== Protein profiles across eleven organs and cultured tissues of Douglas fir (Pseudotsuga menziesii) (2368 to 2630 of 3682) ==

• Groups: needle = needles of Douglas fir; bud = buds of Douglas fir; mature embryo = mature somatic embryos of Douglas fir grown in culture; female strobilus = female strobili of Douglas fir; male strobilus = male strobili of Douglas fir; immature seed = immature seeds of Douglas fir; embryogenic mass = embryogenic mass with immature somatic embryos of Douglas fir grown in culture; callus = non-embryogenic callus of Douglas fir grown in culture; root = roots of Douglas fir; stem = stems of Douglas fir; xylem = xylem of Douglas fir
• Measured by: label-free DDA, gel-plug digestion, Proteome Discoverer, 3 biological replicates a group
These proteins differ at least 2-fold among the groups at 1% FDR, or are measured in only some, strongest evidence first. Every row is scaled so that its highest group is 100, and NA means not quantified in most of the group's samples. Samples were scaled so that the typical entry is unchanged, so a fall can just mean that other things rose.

id,protein_name,needle,bud,mature embryo,female strobilus,male strobilus,immature seed,embryogenic mass,callus,root,stem,xylem
PSME_00031252-RA,hypersensitive-induced response protein 1,13,6,26,21,27,30,24,100,43,19,43
PSME_00002058-RA,UTP--glucose-1-phosphate uridylyltransferase-like,32,16,27,25,48,97,52,100,57,34,75
PSME_00037317-RA,Uncharacterized protein TCM_006229,13,100,47,48,10,12,47,10,10,20,NA
PSME_00017674-RA,probable methyltransferase PMT14,9,30,13,65,100,19,32,NA,22,13,NA
PSME_00001930-RA,alanine aminotransferase 2,31,50,100,45,35,40,65,79,60,23,38
PSME_00039826-RA,"probable fructose-bisphosphate aldolase 3, chloroplastic",29,27,54,31,49,47,23,33,49,58,100
PSME_00000653-RA,"catalytic, putative",14,48,77,27,30,NA,100,20,51,41,59
PSME_00002354-RA,ubiquitin carboxyl-terminal hydrolase 12 isoform X2,13,NA,25,10,2,100,6,NA,NA,11,NA
PSME_00042146-RA,nascent polypeptide-associated complex subunit alpha-like protein 1,45,100,35,66,54,17,20,27,53,49,61
PSME_00003827-RA,"3-ketoacyl-CoA thiolase 2, peroxisomal",7,6,6,5,6,100,7,14,6,5,6
PSME_00032984-RA,serine carboxypeptidase-like 27,59,71,18,50,55,NA,17,47,14,100,NA
PSME_00035774-RA,probable nucleoredoxin 1,NA,NA,NA,NA,NA,NA,5,100,9,21,NA
PSME_00012888-RA,COP9 signalosome complex subunit 1,22,15,28,12,15,100,57,73,22,17,7
PSME_00008307-RA,BAG family molecular chaperone regulator 4 isoform X1,48,100,12,64,81,NA,41,11,68,22,63
PSME_00034707-RA,"isovaleryl-CoA dehydrogenase, mitochondrial",74,28,5,18,73,67,17,100,24,45,20
PSME_00011464-RA,mitogen-activated protein kinase 1-like,89,NA,61,NA,NA,NA,37,100,8,NA,NA
PSME_00014005-RA,RNA-binding family protein,18,80,74,92,77,31,66,60,63,100,13
PSME_00053840-RA,60S ribosomal protein L31,41,80,24,100,25,67,30,13,69,28,NA
PSME_00026748-RA,Multimeric translocon complex in the outer envelope membrane 132,100,84,59,52,13,8,50,30,99,24,NA
PSME_00055775-RA,cytochrome P450 703A2,100,NA,NA,7,71,NA,NA,NA,NA,41,NA
PSME_00055851-RA,SWI/SNF complex component SNF12 homolog,NA,NA,100,NA,NA,NA,53,23,6,NA,NA
PSME_00041933-RA,"probable bifunctional riboflavin biosynthesis protein RIBA 1, chloroplastic",31,50,48,91,100,NA,48,17,14,30,NA
PSME_00007699-RA,peroxidase 16-like,6,22,2,12,4,NA,13,15,18,25,100
PSME_00002423-RA,"ribosome-recycling factor, chloroplastic isoform X1",39,100,56,48,50,13,51,78,49,48,31
PSME_00056205-RA,receptor-like protein kinase FERONIA,NA,5,13,NA,22,NA,100,NA,12,NA,NA
PSME_00008299-RA,aldehyde dehydrogenase family 2 member C4,98,18,66,12,16,NA,65,37,100,75,NA
PSME_00015091-RA,beta-glucosidase 12-like isoform X2,NA,12,NA,7,NA,9,100,27,23,17,13
PSME_00017836-RA,"Expansin A1, ALPHA 1.2,EXPA1",NA,41,55,21,21,9,100,26,NA,21,11
PSME_00025152-RA,benzyl alcohol O-benzoyltransferase,NA,89,NA,100,24,NA,19,9,NA,NA,NA
PSME_00039780-RA,1-aminocyclopropane-1-carboxylate oxidase 5-like,NA,27,34,NA,31,NA,14,6,54,42,100
PSME_00037400-RA,adenylosuccinate lyase-like,NA,5,8,12,8,58,85,100,32,14,NA
PSME_00006399-RA,"5'-adenylylsulfate reductase 3, chloroplastic",100,16,24,46,32,16,28,NA,14,13,NA
PSME_00030956-RA,cytosolic isocitrate dehydrogenase,62,46,100,25,46,68,61,83,87,20,NA
PSME_00032518-RA,thaumatin-like protein 1,18,NA,NA,NA,NA,NA,5,100,NA,49,NA
PSME_00054060-RA,uninformative,NA,13,87,39,NA,NA,NA,4,NA,100,NA
PSME_00013038-RA,66 kDa stress protein isoform X1,70,47,31,63,80,21,100,69,90,51,38
PSME_00015374-RA,DNA mismatch repair protein MSH7 isoform X1,100,17,NA,29,11,NA,NA,NA,NA,38,12
PSME_00013636-RA,laccase-12-like,NA,52,NA,100,18,NA,NA,32,NA,5,31
PSME_00027444-RA,monosaccharide-sensing protein 2,NA,NA,NA,NA,33,NA,12,89,100,NA,NA
PSME_00052809-RA,germin-like protein 8-14,100,5,3,NA,NA,NA,5,9,NA,NA,NA
PSME_00044710-RA,protein TRI1-like,89,57,20,33,43,89,53,75,38,74,100
PSME_00053489-RA,Uncharacterized protein isoform 2,52,NA,11,13,10,NA,NA,NA,8,30,100
PSME_00032374-RA,UDP-D-apiose/UDP-D-xylose synthase 2,15,48,57,72,100,54,65,33,84,13,13
PSME_00032225-RA,12-oxophytodienoate reductase 2-like isoform X2,100,NA,26,NA,41,44,31,10,NA,61,97
PSME_00011959-RA,ER membrane protein complex subunit 4,22,22,60,85,61,100,82,36,42,16,21
PSME_00006762-RA,short-chain dehydrogenase reductase 2a-like,31,48,NA,98,100,25,NA,NA,7,58,10
PSME_00017412-RA,26S proteasome non-ATPase regulatory subunit 9 isoform X1,14,66,29,48,100,11,13,8,29,25,51
PSME_00009293-RA,histone H1 linker,32,8,100,NA,6,88,70,8,NA,11,NA
PSME_00013626-RA,Coatomer subunit delta,20,60,46,100,97,67,68,38,93,36,50
PSME_00044856-RA,acetyl-CoA carboxylase 1-like,NA,36,21,100,NA,NA,17,NA,23,11,NA
PSME_00012895-RA,purple acid phosphatase 15,51,NA,17,NA,NA,27,NA,100,6,NA,36
PSME_00017472-RA,large proline-rich protein BAG6-like,100,36,23,40,46,35,7,30,23,26,47
PSME_00037349-RA,spartin-like,NA,12,100,13,23,47,99,7,7,6,NA
PSME_00023672-RA,eukaryotic translation initiation factor 3 subunit B-like,47,80,93,72,42,65,100,18,35,43,NA
PSME_00014444-RA,polyadenylate-binding protein RBP47B' isoform X2,10,21,74,15,100,26,93,55,35,74,66
PSME_00019484-RA,putative eukaryotic translation initiation factor 5-2,23,66,15,14,100,13,20,NA,46,NA,10
PSME_00005124-RA,hexokinase-2-like,14,18,19,38,35,20,49,63,100,40,11
PSME_00053185-RA,uncharacterized oxidoreductase At4g09670,100,NA,NA,36,7,57,NA,11,NA,16,NA
PSME_00053525-RA,aspartic proteinase nepenthesin-2-like,NA,NA,22,5,100,NA,NA,7,4,NA,NA
PSME_00036591-RA,phosphoglycerate mutase,NA,31,5,28,100,11,NA,NA,38,100,13
PSME_00024264-RA,"1,4-alpha-glucan-branching enzyme 1, chloroplastic/amyloplastic-like isoform X1",61,18,51,18,31,26,12,NA,6,100,NA
PSME_00033328-RA,BSD domain-containing protein 1-like,NA,66,35,72,93,NA,18,10,100,12,36
PSME_00005563-RA,vacuolar protein sorting-associated protein 4B,44,85,29,74,99,24,44,27,100,52,23
PSME_00003364-RA,enhancer of mRNA-decapping protein 4,12,24,69,29,6,NA,100,41,20,47,5
PSME_00007414-RA,"heat shock 70 kDa protein, mitochondrial",47,98,58,59,59,35,100,71,66,36,24
PSME_00011312-RA,plastidic glucose transporter 4-like,NA,12,57,37,27,89,92,100,59,NA,96
PSME_00001274-RA,arginine/serine-rich-splicing factor RSP41-like isoform X1,NA,NA,100,NA,NA,NA,65,14,5,NA,NA
PSME_00002804-RA,P-loop containing nucleoside triphosphate hydrolases superfamily protein isoform 2,39,100,50,75,59,NA,53,10,67,28,15
PSME_00041249-RA,not_annotated,20,19,7,25,69,NA,33,85,100,33,87
PSME_00017058-RA,Uncharacterized protein isoform 2,15,64,98,100,38,65,90,10,13,29,NA
PSME_00037362-RA,26S proteasome regulatory subunit 4 homolog A,49,100,54,65,90,44,47,24,86,37,NA
PSME_00001975-RA,catalase isozyme 1-like,17,NA,NA,4,100,NA,4,NA,4,NA,NA
PSME_00044249-RA,4-coumarate--CoA ligase-like 10,7,NA,42,NA,100,NA,7,12,39,NA,NA
PSME_00027753-RA,"dihydroorotase, mitochondrial-like isoform X1",97,64,100,17,37,18,40,98,8,10,NA
PSME_00045455-RA,not_annotated,NA,8,NA,NA,NA,30,73,100,34,13,23
PSME_00000198-RA,sorting nexin 1 isoform X1,48,37,63,35,18,100,22,23,49,25,NA
PSME_00001932-RA,"alanine aminotransferase 2, mitochondrial-like",32,86,100,57,44,44,74,94,79,21,66
PSME_00005897-RA,eukaryotic translation initiation factor 3 subunit J-like isoform X2,9,46,17,21,100,67,38,7,66,23,NA
PSME_00000179-RA,ADP-ribosylation factor GTPase-activating protein AGD7,NA,32,39,41,100,10,70,5,20,5,NA
PSME_00019943-RA,"zeaxanthin epoxidase, chloroplastic",100,NA,9,NA,10,NA,16,59,NA,25,NA
PSME_00008044-RA,ubiquitin carboxyl-terminal hydrolase 12 isoform X2,64,25,100,41,18,69,20,NA,6,47,NA
PSME_00018393-RA,,92,2,100,NA,NA,NA,67,94,11,6,33
PSME_00019799-RA,cyclin-dependent kinase C-2-like,NA,NA,100,7,15,NA,85,NA,NA,NA,NA
PSME_00037059-RA,"coproporphyrinogen-III oxidase 1, chloroplastic",40,30,64,28,27,NA,17,100,79,28,14
PSME_00034024-RA,"thiamine biosynthetic bifunctional enzyme TH1, chloroplastic isoform X2",100,35,55,26,46,10,43,43,28,49,59
PSME_00008384-RA,eukaryotic translation initiation factor 3 subunit M,NA,18,10,17,9,99,100,59,22,9,11
PSME_00001027-RA,coiled-coil domain-containing protein 25,NA,31,14,44,32,100,39,7,67,17,NA
PSME_00054702-RA,benzyl alcohol O-benzoyltransferase-like,NA,17,5,NA,6,NA,NA,8,7,100,7
PSME_00007659-RA,ER membrane protein complex subunit 7 homolog isoform X2,44,84,19,62,100,14,48,11,66,59,44
PSME_00047236-RA,probable phosphoglucomutase-2 isoform X3,100,28,55,25,32,57,40,78,85,34,46
PSME_00006707-RA,AP-2 complex subunit mu,NA,NA,NA,17,13,NA,100,NA,46,7,NA
PSME_00036308-RA,"basic 7S globulin 2 precursor small subunit, putative",5,14,55,54,18,33,100,100,34,53,12
PSME_00020959-RA,nucleolar protein 16,NA,100,14,53,7,NA,27,NA,31,NA,22
PSME_00011219-RA,Interactor of constitutive active ROPs 2,NA,47,25,16,100,NA,41,NA,8,32,NA
PSME_00020438-RA,aquaporin PIP1-3-like,100,20,29,43,20,19,32,57,34,15,28
PSME_00031278-RA,isoflavone reductase-like protein,11,100,NA,60,NA,NA,NA,NA,NA,NA,NA
PSME_00014544-RA,cell division cycle protein 48 homolog,48,84,16,100,73,NA,35,NA,32,21,NA
PSME_00022498-RA,methionine S-methyltransferase,NA,4,NA,32,24,30,100,15,27,NA,NA
PSME_00049106-RA,60S ribosomal protein L3,NA,12,NA,7,NA,86,100,6,NA,NA,NA
PSME_00034714-RA,DEAD-box ATP-dependent RNA helicase 2,21,30,74,29,17,18,100,63,18,39,NA
PSME_00044960-RA,4-hydroxyphenylpyruvate dioxygenase,56,26,61,18,34,50,36,100,51,19,35
PSME_00001853-RA,apoptosis-inducing factor homolog B-like,NA,NA,NA,6,NA,NA,100,NA,95,NA,NA
PSME_00004314-RA,uninformative,NA,31,20,15,9,10,NA,13,37,23,100
PSME_00009829-RA,peroxidase 27-like,NA,9,NA,6,NA,NA,NA,NA,100,NA,NA
PSME_00047891-RA,isopentenyl diphosphate isomerase,25,11,14,20,15,49,29,59,100,19,14
PSME_00031818-RA,26S proteasome non-ATPase regulatory subunit 4 homolog,37,49,54,31,25,38,23,22,34,37,100
PSME_00001420-RA,"tryptophan--tRNA ligase, cytoplasmic",14,14,66,19,16,31,100,80,37,14,27
PSME_00011955-RA,enolase 2,62,48,38,37,38,78,29,76,63,53,100
PSME_00001232-RA,GTP-binding nuclear protein Ran-A1-like,44,13,100,NA,NA,NA,38,45,5,NA,NA
PSME_00042189-RA,ras-related protein RABH1e-like,14,25,20,46,80,51,100,38,43,32,43
PSME_00014007-RA,RNA polymerase II degradation factor 1-like isoform X3,100,32,54,34,56,16,90,17,5,20,NA
PSME_00045033-RA,tubulin alpha-3 chain-like,36,63,63,47,68,31,27,72,100,35,21
PSME_00006062-RA,116 kDa U5 small nuclear ribonucleoprotein component,31,56,83,54,23,30,94,67,100,45,17
PSME_00000168-RA,villin-3,12,33,54,71,17,64,38,63,100,47,8
PSME_00008938-RA,dnaJ protein ERDJ2A,NA,3,100,NA,2,NA,26,NA,NA,NA,NA
PSME_00035325-RA,subtilisin-like protease,14,100,NA,71,20,NA,NA,58,77,75,55
PSME_00048255-RA,"DAG protein, chloroplastic-like",NA,NA,5,NA,NA,NA,100,NA,NA,NA,NA
PSME_00013310-RA,DNA damage-inducible protein 1 isoform X2,43,100,28,52,44,15,39,50,71,52,48
PSME_00001960-RA,CTP synthase-like isoform X2,85,94,62,47,47,NA,100,42,20,15,NA
PSME_00038130-RA,mitochondrial carnitine/acylcarnitine carrier-like protein,NA,NA,3,NA,<1,100,2,2,17,9,NA
PSME_00050139-RA,protein HOTHEAD-like,57,100,10,14,34,39,26,5,4,62,12
PSME_00007157-RA,bark storage protein A-like isoform X1,54,NA,8,NA,55,NA,32,NA,100,67,NA
PSME_00043821-RA,geranylgeranyl transferase type-2 subunit alpha,NA,NA,78,29,NA,100,68,63,6,15,NA
PSME_00004104-RA,GTP-binding protein YPTM2,25,18,23,19,38,63,97,100,47,20,44
PSME_00015755-RA,aldehyde dehydrogenase family 2 member C4 isoform X2,NA,47,NA,100,27,NA,NA,NA,NA,11,NA
PSME_00025895-RA,probable LRR receptor-like serine/threonine-protein kinase At5g59680,NA,NA,NA,NA,100,NA,21,49,74,NA,8
PSME_00004599-RA,"alanine--glyoxylate aminotransferase 2 homolog 1, mitochondrial",60,54,100,24,52,55,34,27,84,59,50
PSME_00003705-RA,flowering time control protein FCA isoform X2,8,16,92,13,20,11,100,58,8,38,6
PSME_00029766-RA,GHMP kinase-related family protein,7,47,35,10,18,18,69,59,100,28,NA
PSME_00019699-RA,probable xyloglucan endotransglucosylase/hydrolase protein B,NA,3,45,NA,NA,NA,100,60,11,19,NA
PSME_00025259-RA,tRNA 2'-phosphotransferase 1,NA,NA,100,NA,25,81,61,44,NA,12,NA
PSME_00027910-RA,"aldo-keto reductase, putative",63,49,100,39,35,83,21,25,95,25,45
PSME_00008130-RA,formation of crista junctions protein 1-like isoform X2,87,100,49,57,98,41,55,77,85,72,11
PSME_00013276-RA,Glutathione synthetase 2 isoform 1,100,27,14,25,14,20,12,28,22,40,23
PSME_00004199-RA,calcium-dependent protein kinase 1-like,59,76,27,73,59,61,78,56,100,53,10
PSME_00037495-RA,VHS domain-containing protein At3g16270 isoform X1,NA,NA,42,63,94,25,23,15,100,NA,55
PSME_00021832-RA,casein kinase I isoform delta-like isoform X1,NA,6,NA,8,NA,100,NA,NA,NA,NA,NA
PSME_00009107-RA,dynamin-related protein 3A,48,94,66,100,69,47,91,41,73,46,11
PSME_00019788-RA,expansin-B16-like,11,6,100,11,6,4,3,5,14,5,21
PSME_00015161-RA,protein FAM98B,5,5,86,11,17,37,43,100,NA,NA,NA
PSME_00040148-RA,pyridoxal biosynthesis protein PDX1.3,100,26,47,39,73,14,69,21,13,10,NA
PSME_00035192-RA,GPN-loop GTPase 1 homolog isoform X2,13,44,16,30,32,100,57,55,7,6,15
PSME_00036156-RA,allene oxide synthase,100,15,13,26,NA,NA,NA,73,32,64,NA
PSME_00011241-RA,polyadenylate-binding protein RBP45-like isoform X1,10,23,100,15,62,18,98,84,12,68,63
PSME_00016277-RA,"ubiquinol oxidase 1a, mitochondrial-like",NA,25,18,NA,NA,100,84,18,10,NA,NA
PSME_00016293-RA,deSI-like protein At4g17486,NA,33,100,36,92,35,54,18,42,14,12
PSME_00006600-RA,protein transport protein SEC16B homolog,NA,28,52,41,37,100,66,42,50,34,11
PSME_00048254-RA,60S ribosomal protein L32-1,9,25,56,40,8,100,33,NA,25,NA,NA
PSME_00049875-RA,"glucan endo-1,3-beta-glucosidase 13 isoform X1",NA,97,35,78,10,NA,28,100,32,NA,NA
PSME_00001652-RA,NADH dehydrogenase,65,38,24,37,43,54,100,67,64,72,93
PSME_00001513-RA,isoflavone reductase homolog,NA,NA,NA,10,NA,NA,NA,5,100,NA,NA
PSME_00051424-RA,Non-specific phospholipase C2,NA,12,19,NA,100,NA,3,NA,6,NA,NA
PSME_00001574-RA,Tubulin beta-1 chain,NA,70,47,41,43,19,43,34,100,NA,NA
PSME_00011670-RA,putative clathrin assembly protein At5g35200,47,17,5,7,100,42,76,49,84,59,7
PSME_00027809-RA,"3-dehydroquinate synthase, chloroplastic",100,46,19,82,28,22,28,54,66,63,54
PSME_00019890-RA,"alcohol dehydrogenase, putative",32,28,62,11,7,28,18,31,27,76,100
PSME_00029548-RA,isoamylase-type starch debranching enzyme,38,23,100,33,25,32,10,NA,17,18,6
PSME_00012822-RA,not_annotated,44,32,28,25,39,18,22,30,49,41,100
PSME_00025090-RA,probable L-ascorbate peroxidase 4-like,74,25,18,24,53,30,13,18,12,65,100
PSME_00020763-RA,novel plant SNARE 11,NA,53,19,19,68,NA,100,89,68,9,26
PSME_00009912-RA,leucoanthocyanidin dioxygenase,20,67,NA,29,NA,NA,NA,NA,100,9,13
PSME_00053212-RA,caldesmon-like isoform X2,NA,81,100,46,13,35,39,20,24,21,NA
PSME_00013820-RA,DEAD-box ATP-dependent RNA helicase 7,39,100,9,92,37,NA,46,21,31,45,43
PSME_00043689-RA,putative germin-like protein 2-1,NA,11,NA,NA,NA,NA,NA,18,100,54,10
PSME_00002982-RA,Uncharacterized protein L484_022390,28,45,60,41,100,NA,41,16,35,38,77
PSME_00009105-RA,rab family GTPase,34,42,16,56,79,41,78,67,100,63,78
PSME_00040445-RA,poly(rC)-binding protein 4,45,67,45,49,71,21,30,43,54,57,100
PSME_00051718-RA,oxidoreductase family protein,74,65,25,52,78,40,18,23,NA,40,100
PSME_00012076-RA,2-alkenal reductase (NADP(+)-dependent),NA,NA,7,NA,100,NA,NA,NA,NA,NA,NA
PSME_00039725-RA,"mannan endo-1,4-beta-mannosidase 7",23,62,22,74,54,23,25,24,33,100,98
PSME_00026778-RA,"multiple organellar RNA editing factor 2, chloroplastic-like",35,100,34,65,41,20,29,23,24,34,32
PSME_00007870-RA,THO complex subunit 4D,27,100,42,60,36,8,44,20,49,23,14
PSME_00021033-RA,ubiquitin receptor RAD23d,47,69,77,56,60,11,35,28,94,30,100
PSME_00004839-RA,V-type proton ATPase subunit C,100,24,28,26,41,16,81,84,42,26,41
PSME_00001164-RA,sucrose synthase 2,73,24,NA,40,17,100,37,69,NA,44,NA
PSME_00005765-RA,putative chromatin-remodeling complex ATPase chain,NA,34,100,40,NA,10,17,6,NA,NA,NA
PSME_00022272-RA,3-ketoacyl-acyl carrier protein synthase I isoform 1,15,32,27,39,100,33,22,39,47,35,66
PSME_00034966-RA,"pheophorbide a oxygenase, chloroplastic-like",100,6,44,8,9,NA,10,12,NA,49,NA
PSME_00034692-RA,DEAD-box ATP-dependent RNA helicase 37-like,11,11,100,18,7,NA,52,55,NA,26,NA
PSME_00001073-RA,alcohol dehydrogenase 1,NA,32,22,25,47,100,NA,8,NA,NA,NA
PSME_00003206-RA,pre-mRNA-processing factor 39,10,31,47,19,38,16,100,54,20,45,89
PSME_00023289-RA,dynamin-related protein 1E,27,47,19,39,40,20,40,16,100,27,18
PSME_00013335-RA,signal peptide peptidase 1-like,NA,NA,99,22,40,NA,100,15,3,NA,NA
PSME_00037309-RA,40S ribosomal protein S5,100,73,48,49,54,38,25,29,46,45,40
PSME_00056122-RA,aspartic proteinase nepenthesin-2-like,NA,NA,NA,NA,100,NA,NA,NA,5,NA,NA
PSME_00015044-RA,universal stress protein A-like protein,100,60,91,30,31,80,25,55,50,59,60
PSME_00026527-RA,katanin p60 ATPase-containing subunit A1,87,59,13,19,100,9,41,25,37,54,23
PSME_00013834-RA,probable glutamate dehydrogenase 3,19,18,11,21,24,NA,78,100,71,19,NA
PSME_00031582-RA,target of Myb protein 1,14,12,9,84,100,NA,21,45,39,36,27
PSME_00043968-RA,pectinesterase,NA,21,NA,26,6,NA,6,99,28,100,30
PSME_00049036-RA,probable methyltransferase PMT3,10,33,17,48,100,12,35,16,54,39,58
PSME_00045632-RA,Multimeric translocon complex in the outer envelope membrane 132,98,51,100,73,36,7,25,40,54,61,14
PSME_00011165-RA,not_annotated,100,36,29,38,69,20,88,82,48,48,50
PSME_00015375-RA,GDSL esterase/lipase At4g01130 isoform X1,NA,NA,NA,NA,NA,NA,5,NA,100,NA,NA
PSME_00019628-RA,26S proteasome non-ATPase regulatory subunit 5,7,15,7,19,34,62,100,96,24,50,52
PSME_00029621-RA,Actin 7 isoform 1,31,100,29,60,48,NA,14,9,20,33,38
PSME_00008674-RA,"50S ribosomal protein L27, chloroplastic",100,9,NA,17,NA,NA,NA,NA,NA,33,NA
PSME_00014836-RA,UDP-glycosyltransferase 86A1-like,75,NA,NA,NA,NA,NA,100,92,85,NA,7
PSME_00054687-RA,guanine nucleotide-binding protein subunit beta-like protein,32,97,100,95,72,75,85,77,74,39,53
PSME_00014314-RA,probable protein phosphatase 2C 52,100,30,24,35,29,20,27,42,37,27,95
PSME_00022275-RA,2-oxoglutarate (2OG) and Fe(II)-dependent oxygenase superfamily protei,NA,100,12,65,NA,NA,NA,NA,33,36,47
PSME_00039787-RA,not_annotated,8,35,83,26,20,48,100,39,NA,17,NA
PSME_00023024-RA,protein BOBBER 1,27,57,66,54,100,32,32,31,57,25,72
PSME_00032499-RA,CCR4-NOT transcription complex subunit 1-like isoform X3,NA,22,24,65,100,17,56,14,70,8,NA
PSME_00036457-RA,"diaminopimelate decarboxylase 2, chloroplastic-like",78,87,60,100,30,22,82,56,51,35,28
PSME_00052854-RA,"elongation factor Tu, chloroplastic-like",30,50,NA,31,42,NA,11,39,NA,95,100
PSME_00024393-RA,proline-rich receptor-like protein kinase PERK15,12,28,24,6,18,33,65,100,33,40,80
PSME_00052601-RA,methyl-CpG-binding domain-containing protein 11-like,26,83,9,28,18,NA,NA,35,20,100,NA
PSME_00027085-RA,double-stranded RNA-binding protein 1-like,14,32,65,37,63,NA,100,65,31,8,22
PSME_00009817-RA,replication factor C subunit 2,NA,47,32,22,11,26,64,100,26,7,NA
PSME_00000005-RA,"Alpha-crystallin domain 32.1, putative isoform 1",59,61,45,89,69,NA,54,14,54,100,83
PSME_00002662-RA,60S ribosomal export protein NMD3,7,61,100,64,19,17,71,19,7,10,NA
PSME_00025177-RA,"adenine nucleotide transporter BT1, chloroplastic/mitochondrial",100,63,27,44,50,21,17,17,55,63,50
PSME_00014592-RA,cytochrome P450 77A3,NA,9,NA,100,12,NA,9,14,NA,NA,69
PSME_00050316-RA,flavonol synthase/flavanone 3-hydroxylase-like,NA,NA,NA,100,9,NA,4,8,NA,NA,NA
PSME_00002287-RA,glucose-1-phosphate adenylyltransferase large subunit 1,NA,14,100,NA,21,NA,NA,NA,7,NA,57
PSME_00012769-RA,2-alkenal reductase (NADP(+)-dependent)-like,18,100,64,91,39,36,25,30,77,49,90
PSME_00005541-RA,14-3-3-like protein D,NA,8,5,15,14,59,86,75,100,15,21
PSME_00022884-RA,Binding isoform 1,45,20,68,56,45,74,67,38,100,56,24
PSME_00006586-RA,expansin A10,69,NA,NA,32,100,NA,26,9,NA,13,NA
PSME_00003885-RA,probable dolichyl-diphosphooligosaccharide--protein glycosyltransferase subunit 3B,14,6,29,42,29,77,100,24,16,9,NA
PSME_00000579-RA,clustered mitochondria protein isoform X1,28,22,57,41,15,NA,100,NA,43,43,NA
PSME_00009380-RA,elongation factor 1-alpha,NA,NA,21,NA,NA,NA,31,100,85,67,14
PSME_00052033-RA,non-specific phospholipase C4 isoform X1,NA,NA,NA,NA,NA,21,NA,7,NA,NA,100
PSME_00036372-RA,Senescence/dehydration-associated protein-like protein,NA,NA,100,NA,94,32,NA,NA,10,NA,12
PSME_00000960-RA,expansin-A1,NA,15,6,7,6,NA,100,17,40,NA,NA
PSME_00004826-RA,histone-lysine N-methyltransferase SUVR2,11,NA,100,14,11,NA,4,3,10,NA,NA
PSME_00020768-RA,calcium-binding and coiled-coil domain-containing protein 1 isoform X2,47,43,15,76,76,23,25,26,100,41,59
PSME_00040849-RA,ATP synthase F1 subunit 1 (mitochondrion),42,18,20,27,22,66,60,100,45,41,29
PSME_00043538-RA,Vacuolar protein sorting-associated protein 62,100,41,66,30,40,18,63,52,20,66,NA
PSME_00036911-RA,protein EXORDIUM-like 2,NA,NA,NA,NA,12,NA,5,10,NA,100,39
PSME_00002594-RA,"3-methyl-2-oxobutanoate hydroxymethyltransferase 1, mitochondrial-like",100,36,65,6,9,NA,30,48,14,44,13
PSME_00049441-RA,indole-3-acetic acid-amido synthetase GH3.6,NA,NA,20,NA,NA,33,4,100,NA,NA,NA
PSME_00006654-RA,"3-ketoacyl-CoA thiolase 2, peroxisomal",78,14,22,48,77,NA,20,65,100,38,13
PSME_00035611-RA,"phosphoglucomutase, putative",78,28,45,32,32,55,36,89,100,43,71
PSME_00021389-RA,"mitochondrial phosphate carrier protein 3, mitochondrial",45,35,29,56,32,32,63,100,31,27,16
PSME_00001167-RA,LOW QUALITY PROTEIN: 3-isopropylmalate dehydratase large subunit-like,58,79,84,69,58,55,65,100,46,37,19
PSME_00022499-RA,methionine S-methyltransferase,NA,9,16,19,18,17,85,100,19,NA,NA
PSME_00037875-RA,protein DJ-1 homolog B,18,NA,NA,9,NA,15,77,100,30,24,NA
PSME_00014217-RA,low-temperature-induced cysteine proteinase,NA,7,NA,17,NA,NA,NA,100,50,11,NA
PSME_00030912-RA,eukaryotic translation initiation factor 3 subunit F,16,37,29,34,36,19,100,87,51,24,38
PSME_00037484-RA,KH domain-containing protein At4g18375-like,26,100,77,43,49,32,77,68,24,46,12
PSME_00045996-RA,Ketose-bisphosphate aldolase class-II family protein isoform 1,38,27,57,42,22,54,93,100,28,34,8
PSME_00026346-RA,,14,14,74,15,34,17,100,24,44,13,NA
PSME_00025634-RA,DNA ligase 1,NA,73,6,40,NA,66,99,36,100,12,80
PSME_00036909-RA,protein EXORDIUM-like 1,NA,NA,NA,4,NA,NA,100,5,4,3,NA
PSME_00020842-RA,"probable phosphoribosylformylglycinamidine synthase, chloroplastic/mitochondrial",45,29,59,58,23,62,74,100,15,46,29
PSME_00037695-RA,putative lysozyme-like protein,NA,NA,100,NA,14,12,52,90,NA,NA,NA
PSME_00007504-RA,"histidinol dehydrogenase, chloroplastic isoform X1",100,58,55,37,8,32,87,88,24,29,NA
PSME_00026766-RA,RNA demethylase ALKBH5-like,59,77,10,28,60,100,69,49,69,61,20
PSME_00032232-RA,glutathione-dependent formaldehyde dehydrogenase,100,NA,5,NA,NA,NA,32,66,15,65,NA
PSME_00028854-RA,not_annotated,NA,72,NA,67,9,NA,NA,100,NA,8,NA
PSME_00014058-RA,probable beta-D-xylosidase 6,NA,19,NA,NA,27,NA,15,51,NA,27,100
PSME_00039064-RA,proteasome subunit beta type-7-A,26,50,41,39,45,37,37,49,44,39,100
PSME_00017712-RA,peroxisomal fatty acid beta-oxidation multifunctional protein AIM1,98,89,90,24,53,91,42,52,71,100,55
PSME_00056531-RA,probable acetyltransferase NATA1-like,NA,60,51,48,37,60,100,79,26,4,24
PSME_00022106-RA,translationally-controlled tumor protein homolog,NA,13,100,NA,9,48,16,NA,NA,NA,NA
PSME_00047514-RA,non-specific lipid-transfer protein 4,NA,NA,8,NA,NA,NA,NA,100,7,39,NA
PSME_00020111-RA,Ubiquitin-conjugating enzyme 36 isoform 2,NA,44,NA,NA,49,NA,NA,100,NA,NA,11
PSME_00005934-RA,"cysteine--tRNA ligase, cytoplasmic isoform X2",8,63,100,48,45,63,55,27,50,NA,NA
PSME_00010825-RA,"methylcrotonoyl-CoA carboxylase beta chain, mitochondrial",43,NA,11,NA,42,NA,35,100,54,22,NA
PSME_00005065-RA,protein disulfide isomerase-like 2-3,27,46,49,49,100,59,69,68,78,34,76
PSME_00000764-RA,"carbamoyl-phosphate synthase large chain, chloroplastic-like",33,51,22,55,59,31,37,22,59,34,100